Title: Proteome of mouse left and right ventricles under chow, chronic hypoxia, high-fat diet with L-NAME, and the combined three-hit HFpEF model (rows 1–171 of 342)

Left and right ventricles were taken from the same mice in four conditions: standard chow, chronic hypoxia alone (10% oxygen for two weeks), high-fat diet with the nitric oxide synthase inhibitor L-NAME, and a three-hit model combining high-fat diet, L-NAME and chronic hypoxia. High-fat diet plus L-NAME imposes metabolic and hypertensive stress that produces heart failure with preserved ejection fraction (HFpEF). Adding hypoxia raises pulmonary pressure, so the three-hit mice also develop right ventricular hypertrophy and dysfunction. Whole ventricular tissue was analysed by label-free data-independent mass spectrometry.

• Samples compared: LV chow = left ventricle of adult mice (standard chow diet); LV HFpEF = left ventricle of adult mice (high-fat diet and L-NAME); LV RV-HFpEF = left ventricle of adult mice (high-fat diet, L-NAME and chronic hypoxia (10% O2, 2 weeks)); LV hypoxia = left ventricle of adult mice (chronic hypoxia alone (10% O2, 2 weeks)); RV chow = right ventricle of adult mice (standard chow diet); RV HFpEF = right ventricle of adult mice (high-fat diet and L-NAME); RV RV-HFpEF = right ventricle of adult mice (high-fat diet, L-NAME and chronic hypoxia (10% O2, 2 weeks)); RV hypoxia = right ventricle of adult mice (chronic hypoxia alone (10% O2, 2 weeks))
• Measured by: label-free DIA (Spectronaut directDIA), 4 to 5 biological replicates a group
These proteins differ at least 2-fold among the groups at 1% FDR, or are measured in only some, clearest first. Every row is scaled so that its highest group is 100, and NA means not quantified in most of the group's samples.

gene_name	accession	protein	LV chow	LV HFpEF	LV RV-HFpEF	LV hypoxia	RV chow	RV HFpEF	RV RV-HFpEF	RV hypoxia
Hmgcs2	P54869	Hydroxymethylglutaryl-CoA synthase, mitochondrial	7	49	69	6	15	100	70	6
Abhd5	Q9DBL9	1-acylglycerol-3-phosphate O-acyltransferase ABHD5	29	99	49	13	35	100	28	12
Klhl8	P59280	Kelch-like protein 8	NA	NA	NA	<1	NA	NA	100	NA
Pdk4	O70571	[Pyruvate dehydrogenase (acetyl-transferring)] kinase isozyme 4, mitochondrial	19	100	87	19	28	92	57	16
Pyurf	Q9D1C3	Protein preY, mitochondrial	13	12	8	95	17	13	10	100
Aldob	Q91Y97	Fructose-bisphosphate aldolase B	51	17	10	44	100	40	21	88
Acot1	O55137	Acyl-coenzyme A thioesterase 1	42	82	74	34	49	100	72	30
Hsd17b11	Q9EQ06	Estradiol 17-beta-dehydrogenase 11	32	95	69	25	38	100	56	23
Lypd8l	Q6YI28	EP1	15	37	87	65	24	39	100	62
Pkia	P63248	cAMP-dependent protein kinase inhibitor alpha	17	13	22	84	11	25	33	100
Plin5	Q8BVZ1	Perilipin-5	39	100	71	22	47	96	44	21
Atp2a1	Q8R429	Sarcoplasmic/endoplasmic reticulum calcium ATPase 1	100	70	83	16	64	83	88	14
Ech1	O35459	Delta(3,5)-Delta(2,4)-dienoyl-CoA isomerase, mitochondrial	54	100	71	35	64	99	70	30
Ephx2	P34914	Bifunctional epoxide hydrolase 2	56	93	73	42	59	100	73	37
Smim26	Q3V460	Gene model 561, (NCBI)	44	48	22	88	71	50	50	100
Gcat	O88986	2-amino-3-ketobutyrate coenzyme A ligase, mitochondrial	89	37	30	67	100	40	33	66
Vwa8	Q8CC88	von Willebrand factor A domain-containing protein 8	63	100	83	41	60	93	63	37
Acox1	Q9R0H0	Peroxisomal acyl-coenzyme A oxidase 1	50	100	81	41	56	95	72	31
Gsta2	P10648	Glutathione S-transferase A2	52	100	79	38	22	66	24	15
Aifm2	Q8BUE4	Ferroptosis suppressor protein 1	47	100	69	32	53	94	64	30
Abat	P61922	4-aminobutyrate aminotransferase, mitochondrial	88	30	23	96	88	26	27	100
H3c2	P84228	Histone H3.2	32	31	70	37	31	35	100	65
Pxdn	Q3UQ28	Peroxidasin homolog	51	27	38	59	50	26	50	100
Lxn	P70202	Latexin	32	39	70	62	35	39	100	91
Impa2	Q91UZ5	Inositol monophosphatase 2	51	94	91	40	54	100	86	35
S100a9	P31725	Protein S100-A9	29	36	72	11	30	38	100	8
S100a8	P27005	Protein S100-A8	25	31	59	11	28	29	100	7
Ltf	P08071	Lactotransferrin	29	42	83	14	25	37	100	9
Gpat3	Q8C0N2	Glycerol-3-phosphate acyltransferase 3	67	100	74	30	54	85	70	33
Plbd1	Q8VCI0	Phospholipase B-like 1	53	100	87	50	59	97	70	37
Cdv3	Q4VAA2	Protein CDV3	37	42	50	100	28	34	38	85
Cat	P24270	Catalase	54	92	83	50	53	100	71	40
Ngp	O08692	Neutrophilic granule protein	38	43	83	13	28	45	100	11
Zbed5	B2RPU8	SCAN domain containing 3	99	60	53	86	100	61	49	83
Decr1	Q9CQ62	2,4-dienoyl-CoA reductase [(3E)-enoyl-CoA-producing], mitochondrial	59	84	76	43	63	100	66	43
Chil3	O35744	Chitinase-like protein 3	39	33	76	14	27	47	100	10
Acot2	Q9QYR9	Acyl-coenzyme A thioesterase 2, mitochondrial	45	100	81	39	54	100	77	36
Agpat3	Q9D517	1-acyl-sn-glycerol-3-phosphate acyltransferase gamma	55	96	100	49	61	97	96	51
Coq10b	Q3THF9	Coenzyme Q-binding protein COQ10 homolog B, mitochondrial	59	100	50	21	57	85	44	18
Fabp5	Q05816	Fatty acid-binding protein 5	38	45	82	60	42	45	100	84
Slc30a9	Q5IRJ6	Proton-coupled zinc antiporter SLC30A9, mitochondrial	74	100	80	51	62	86	68	45
Myct1	Q8R411	Myc target protein 1	32	30	43	89	33	27	42	100
Acadvl	P50544	Very long-chain specific acyl-CoA dehydrogenase, mitochondrial	71	97	88	44	75	100	82	48
Ogdhl	B2RXT3	oxoglutarate dehydrogenase (succinyl-transferring)	100	67	44	78	100	67	47	75
Lsp1	P19973	Lymphocyte-specific protein 1	28	40	52	78	36	45	64	100
Rbp7	Q9EPC5	Retinoid-binding protein 7	36	59	67	27	26	46	100	39
Abhd11	Q8K4F5	sn-1-specific diacylglycerol lipase ABHD11	70	81	36	100	97	84	49	83
Alpl	P09242	Alkaline phosphatase, tissue-nonspecific isozyme	100	83	53	65	100	91	41	51
Mpo	P11247	Myeloperoxidase	30	32	76	NA	19	38	100	14
Pcp4l1	Q6W8Q3	Purkinje cell protein 4-like protein 1	12	12	12	100	16	37	19	77
Sparcl1	P70663	SPARC-like protein 1	53	56	91	79	44	34	100	87
Ppic	P30412	Peptidyl-prolyl cis-trans isomerase C	43	48	72	58	38	49	100	87
Btnl9	Q8BJE2	Butyrophilin-like protein 9	39	81	100	50	33	50	76	41
Stbd1	Q8C7E7	Starch-binding domain-containing protein 1	25	22	27	81	30	38	36	100
Cpt2	P52825	Carnitine O-palmitoyltransferase 2, mitochondrial	69	100	90	47	74	96	74	45
Pin1	Q9QUR7	Peptidyl-prolyl cis-trans isomerase NIMA-interacting 1	48	55	58	100	50	44	57	86
Itih3	Q61704	Inter-alpha-trypsin inhibitor heavy chain H3	33	47	97	48	29	53	100	55
Nudt7	Q99P30	Peroxisomal coenzyme A diphosphatase NUDT7	54	100	86	49	60	93	83	44
Postn	Q62009	Periostin	12	28	56	80	16	23	100	76
Rbm3	O89086	RNA-binding protein 3	52	39	54	85	48	35	65	100
Gpatch8	A2A6A1	G patch domain-containing protein 8	100	67	85	13	35	53	60	18
Sparc	P07214	SPARC	35	44	72	54	33	33	100	84
Pycr2	Q922Q4	Pyrroline-5-carboxylate reductase 2	33	42	69	74	40	28	100	91
Coq10a	A0A1W2P7G5	Coenzyme Q10A	100	92	60	62	94	92	49	46
Hmgb2	P30681	High mobility group protein B2	44	36	76	79	41	33	100	99
Pkig	O70139	cAMP-dependent protein kinase inhibitor gamma	37	34	46	100	39	47	48	96
Saraf	Q8R3Q0	Store-operated calcium entry-associated regulatory factor	63	100	80	45	61	92	66	38
Yif1b	Q9CX30	Protein YIF1B	41	33	21	100	37	29	38	91
Polr2m	A0A3B2WBC6	Polymerase (RNA) II (DNA directed) polypeptide M	45	39	38	100	42	48	41	93
Pmm2	Q9Z2M7	Phosphomannomutase 2	77	52	67	100	71	50	73	91
Hadha	Q8BMS1	Trifunctional enzyme subunit alpha, mitochondrial	78	100	86	51	87	97	73	49
Smim20	D3Z7Q2	Small integral membrane protein 20	31	18	15	100	25	27	21	88
Lrg1	Q91XL1	Leucine-rich HEV glycoprotein	54	64	86	27	45	96	100	25
Cpt1a	P97742	Carnitine O-palmitoyltransferase 1, liver isoform	77	90	88	46	86	100	95	56
Jpt1	P97825	Jupiter microtubule associated homolog 1	26	30	34	100	25	32	41	91
Hadhb	Q99JY0	Trifunctional enzyme subunit beta, mitochondrial	76	100	75	48	81	98	70	49
Lrrc39	Q8BGI7	Leucine-rich repeat-containing protein 39	82	100	83	52	83	94	64	49
Atp5f1e	P56382	ATP synthase F(1) complex subunit epsilon, mitochondrial	91	82	65	37	100	92	64	36
Ldhd	Q7TNG8	Probable D-lactate dehydrogenase, mitochondrial	92	80	56	74	100	83	41	77
Pfkfb1	P70266	6-phosphofructo-2-kinase/fructose-2,6-bisphosphatase 1	27	43	33	23	77	100	66	61
Ucp3	P56501	Putative mitochondrial transporter UCP3	65	87	48	34	61	100	75	33
S100a11	P50543	Protein S100-A11	36	45	63	75	38	46	100	75
Jpt2	Q6PGH2	Jupiter microtubule associated homolog 2	NA	37	46	83	29	48	51	100
Inmt	P40936	Indolethylamine N-methyltransferase	62	46	29	52	100	72	41	54
Fbp2	P70695	Fructose-1,6-bisphosphatase isozyme 2	43	96	83	36	57	100	75	34
H1-1	P43275	Histone H1.1	41	46	73	49	39	48	100	82
Smpx	Q9DC77	Small muscular protein	36	31	27	100	32	30	23	100
Fscn1	Q61553	Fascin	50	63	94	59	48	47	100	74
Gnpat	P98192	Dihydroxyacetone phosphate acyltransferase	67	100	70	45	70	97	76	45
Mtatp6	P00848	ATP synthase F(0) complex subunit a	100	28	37	13	31	30	23	11
Tmem143	Q8VD26	Transmembrane protein 143	91	100	69	45	77	86	64	43
Rnase4	Q8C7E4	Ribonuclease 4	45	39	100	43	37	49	97	33
Pdlim3	O70209	PDZ and LIM domain protein 3	24	39	36	100	44	52	70	94
Sdhd	Q9CXV1	Succinate dehydrogenase [ubiquinone] cytochrome b small subunit, mitochondrial	100	74	46	30	82	79	58	34
Coq4	Q8BGB8	Ubiquinone biosynthesis protein COQ4 homolog, mitochondrial	100	65	48	73	82	58	48	80
Mif	P34884	Macrophage migration inhibitory factor	51	49	55	100	48	36	41	94
Mrpl33	Q9CQP0	Large ribosomal subunit protein bL33m	40	50	26	100	50	40	44	95
Cd200	O54901	OX-2 membrane glycoprotein	94	90	75	61	100	84	51	49
Capg	Q99LB4	Capping actin protein, gelsolin like	41	50	64	58	38	45	100	70
Gpsm1	Q6IR34	G-protein-signaling modulator 1	90	62	39	77	100	59	50	94
Camp	P51437	Cathelicidin antimicrobial peptide	39	42	69	12	23	41	100	NA
Pcsk1n	Q9QXV0	ProSAAS	49	23	NA	24	100	50	19	27
Lyz2	P08905	Lysozyme C-2	40	36	73	27	34	38	100	29
Itgb2	P11835	Integrin beta-2	30	30	64	24	33	41	100	30
Pdlim1	O70400	PDZ and LIM domain protein 1	56	57	74	100	46	42	65	88
Lcp1	Q61233	Plastin-2	53	60	100	74	50	57	97	89
Kctd12b	Q8C7J6	Potassium channel tetramerisation domain containing 12b	52	67	100	61	33	43	100	71
Slc25a20	Q9Z2Z6	Mitochondrial carnitine/acylcarnitine carrier protein	68	100	86	49	69	84	63	46
Tmod4	Q9JLH8	Tropomodulin-4	90	100	73	56	91	71	44	47
Ankrd1	Q9CR42	Ankyrin repeat domain-containing protein 1	69	82	94	100	19	50	58	83
Lgals3bp	Q07797	Galectin-3-binding protein	43	46	86	74	47	51	100	87
Nudt4	Q8R2U6	Diphosphoinositol polyphosphate phosphohydrolase 2	42	46	69	92	54	52	75	100
H1-5	P43276	Histone H1.5	50	56	79	56	49	54	100	78
Lsmem2	A0A571BE98	Leucine-rich single-pass membrane protein 2	80	67	49	100	92	76	47	86
Parp10	Q8CIE4	Protein mono-ADP-ribosyltransferase PARP10	NA	30	31	100	22	21	42	38
Dbn1	Q9QXS6	Drebrin	37	41	61	84	34	41	88	100
Mrm3	Q5ND52	rRNA methyltransferase 3, mitochondrial	50	39	45	71	56	38	51	100
Fen1	P39749	Flap endonuclease 1	36	34	63	58	40	39	66	100
Myot	Q9JIF9	Myotilin	72	56	70	100	26	32	19	34
Tesc	Q9JKL5	Calcineurin B homologous protein 3	63	93	50	35	58	100	73	36
Acsf2	Q8VCW8	Medium-chain acyl-CoA ligase ACSF2, mitochondrial	84	100	92	50	69	93	56	36
Plin2	P43883	Perilipin-2	66	97	75	34	89	100	58	39
Snca	O55042	Alpha-synuclein	26	14	27	100	15	23	23	55
Vamp3	P63024	Vesicle-associated membrane protein 3	38	52	38	78	35	33	35	100
Gpx7	Q99LJ6	Glutathione peroxidase 7	46	42	74	80	49	43	99	100
Cd93	O89103	Complement component C1q receptor	51	51	81	77	53	45	80	100
Bdh1	Q80XN0	D-beta-hydroxybutyrate dehydrogenase, mitochondrial	98	54	68	100	43	25	29	62
Lcn2	P11672	Neutrophil gelatinase-associated lipocalin	49	39	76	14	30	40	100	NA
Slc27a1	Q60714	Long-chain fatty acid transport protein 1	57	83	71	44	75	100	60	46
Washc1	Q8VDD8	WASH complex subunit 1	48	39	34	100	46	47	52	86
Adamtsl5	D3Z689	ADAMTS-like 5	84	97	95	60	74	100	76	47
Trim47	Q8C0E3	E3 ubiquitin-protein ligase TRIM47	45	61	89	84	44	47	90	100
Cotl1	Q9CQI6	Coactosin-like protein	44	43	76	56	42	44	100	71
Cuedc2	Q9CXX9	CUE domain-containing protein 2	61	61	33	100	67	55	52	77
Fis1	Q9CQ92	Mitochondrial fission 1 protein	100	74	51	34	68	95	60	37
Retreg1	Q8VE91	Reticulophagy regulator 1	37	51	36	100	39	41	32	74
Echdc2	Q3TLP5	Enoyl-CoA hydratase domain-containing protein 2, mitochondrial	86	79	51	64	100	79	46	59
Q9CWU4	Q9CWU4	UPF0690 protein C1orf52 homolog	39	35	43	99	44	43	44	100
Cd44	P15379	CD44 antigen	21	48	68	63	35	62	100	70
Saa4	P31532	Serum amyloid A-4 protein	43	50	100	31	33	80	89	21
Itih4	A6X935	Inter alpha-trypsin inhibitor, heavy chain 4	41	59	78	30	28	66	100	26
Arid1a	A2BH40	AT-rich interactive domain-containing protein 1A	47	50	86	53	38	60	100	73
Cox4i2	Q91W29	Cytochrome c oxidase subunit 4 isoform 2, mitochondrial	55	53	72	100	29	51	81	92
Tmem126b	Q9D1R1	Complex I assembly factor TMEM126B, mitochondrial	74	62	47	91	76	50	51	100
Ehhadh	Q9DBM2	Peroxisomal bifunctional enzyme	61	96	72	53	77	100	75	50
Acap2	Q6ZQK5	Arf-GAP with coiled-coil, ANK repeat and PH domain-containing protein 2	52	46	65	73	50	36	100	97
Reep6	Q9JM62	Receptor expression-enhancing protein 6	57	98	82	48	59	100	49	37
Anxa1	P10107	Annexin A1	40	49	90	69	46	55	100	79
Lgals3	P16110	Galectin-3	34	47	79	59	32	47	100	94
Mcat	Q8R3F5	Malonyl-CoA-acyl carrier protein transacylase, mitochondrial	90	69	53	79	100	76	49	80
Apoa4	P06728	Apolipoprotein A-IV	35	77	81	43	32	100	95	36
Mark3	Q03141	MAP/microtubule affinity-regulating kinase 3	64	56	45	100	66	65	49	86
Phgdh	Q61753	D-3-phosphoglycerate dehydrogenase	25	44	87	77	34	55	100	57
Chchd10	Q7TNL9	Coiled-coil-helix-coiled-coil-helix domain containing 10	72	47	44	89	100	50	40	100
Mrpl14	Q9D1I6	Large ribosomal subunit protein uL14m	52	42	35	81	63	64	58	100
Syp	Q62277	Synaptophysin	NA	NA	27	68	100	48	56	70
Tagln2	Q9WVA4	Transgelin-2	51	45	72	70	44	49	100	87
Igha	A0A075B6A3	Immunoglobulin heavy constant alpha	34	18	23	100	26	30	33	72
Kct2	Q8K201	Keratinocyte-associated transmembrane protein 2	NA	48	NA	100	32	35	45	79
Sema4b	Q62179	Semaphorin-4B	98	73	38	47	100	75	54	43
Mtco2	P00405	Cytochrome c oxidase subunit 2	100	78	55	41	81	64	60	41
Hcls1	P49710	Hematopoietic lineage cell-specific protein	47	46	66	94	38	47	75	100
Hnrnpdl	Q9Z130	Heterogeneous nuclear ribonucleoprotein D-like	51	46	48	93	64	53	63	100
Nucb2	P81117	Nucleobindin-2	42	46	45	84	28	41	81	100
Klhl40	Q9D783	Kelch-like protein 40	69	68	93	100	52	43	71	90
Mup20	Q5FW60	Major urinary protein 20	37	33	92	100	38	44	92	89
Ubxn8	Q9QZ49	UBX domain-containing protein 8	100	95	68	42	89	94	55	43
Atp5mf	P56135	ATP synthase F(0) complex subunit f, mitochondrial	72	87	49	36	85	100	83	40
Pnpla2	Q8BJ56	Patatin-like phospholipase domain-containing protein 2	81	99	80	46	79	100	66	42
Tmem35a	Q9D328	Novel acetylcholine receptor chaperone	57	42	32	93	77	51	37	100
Atp5po	Q9DB20	ATP synthase peripheral stalk subunit OSCP, mitochondrial	97	94	48	76	99	100	74	74

Lipid-handling and ketogenic proteins such as Hmgcs2, Pdk4 and Acot1 are highest in both ventricles of the two high-fat diet groups and lowest under chow or hypoxia alone, as expected for a fat-rich diet. The neutrophil proteins S100a8, S100a9 and lactotransferrin peak in the right ventricle of three-hit mice, which fits myeloid cell influx there. Because these proteins are also abundant in blood leukocytes, part of this signal may come from cells within the tissue's blood.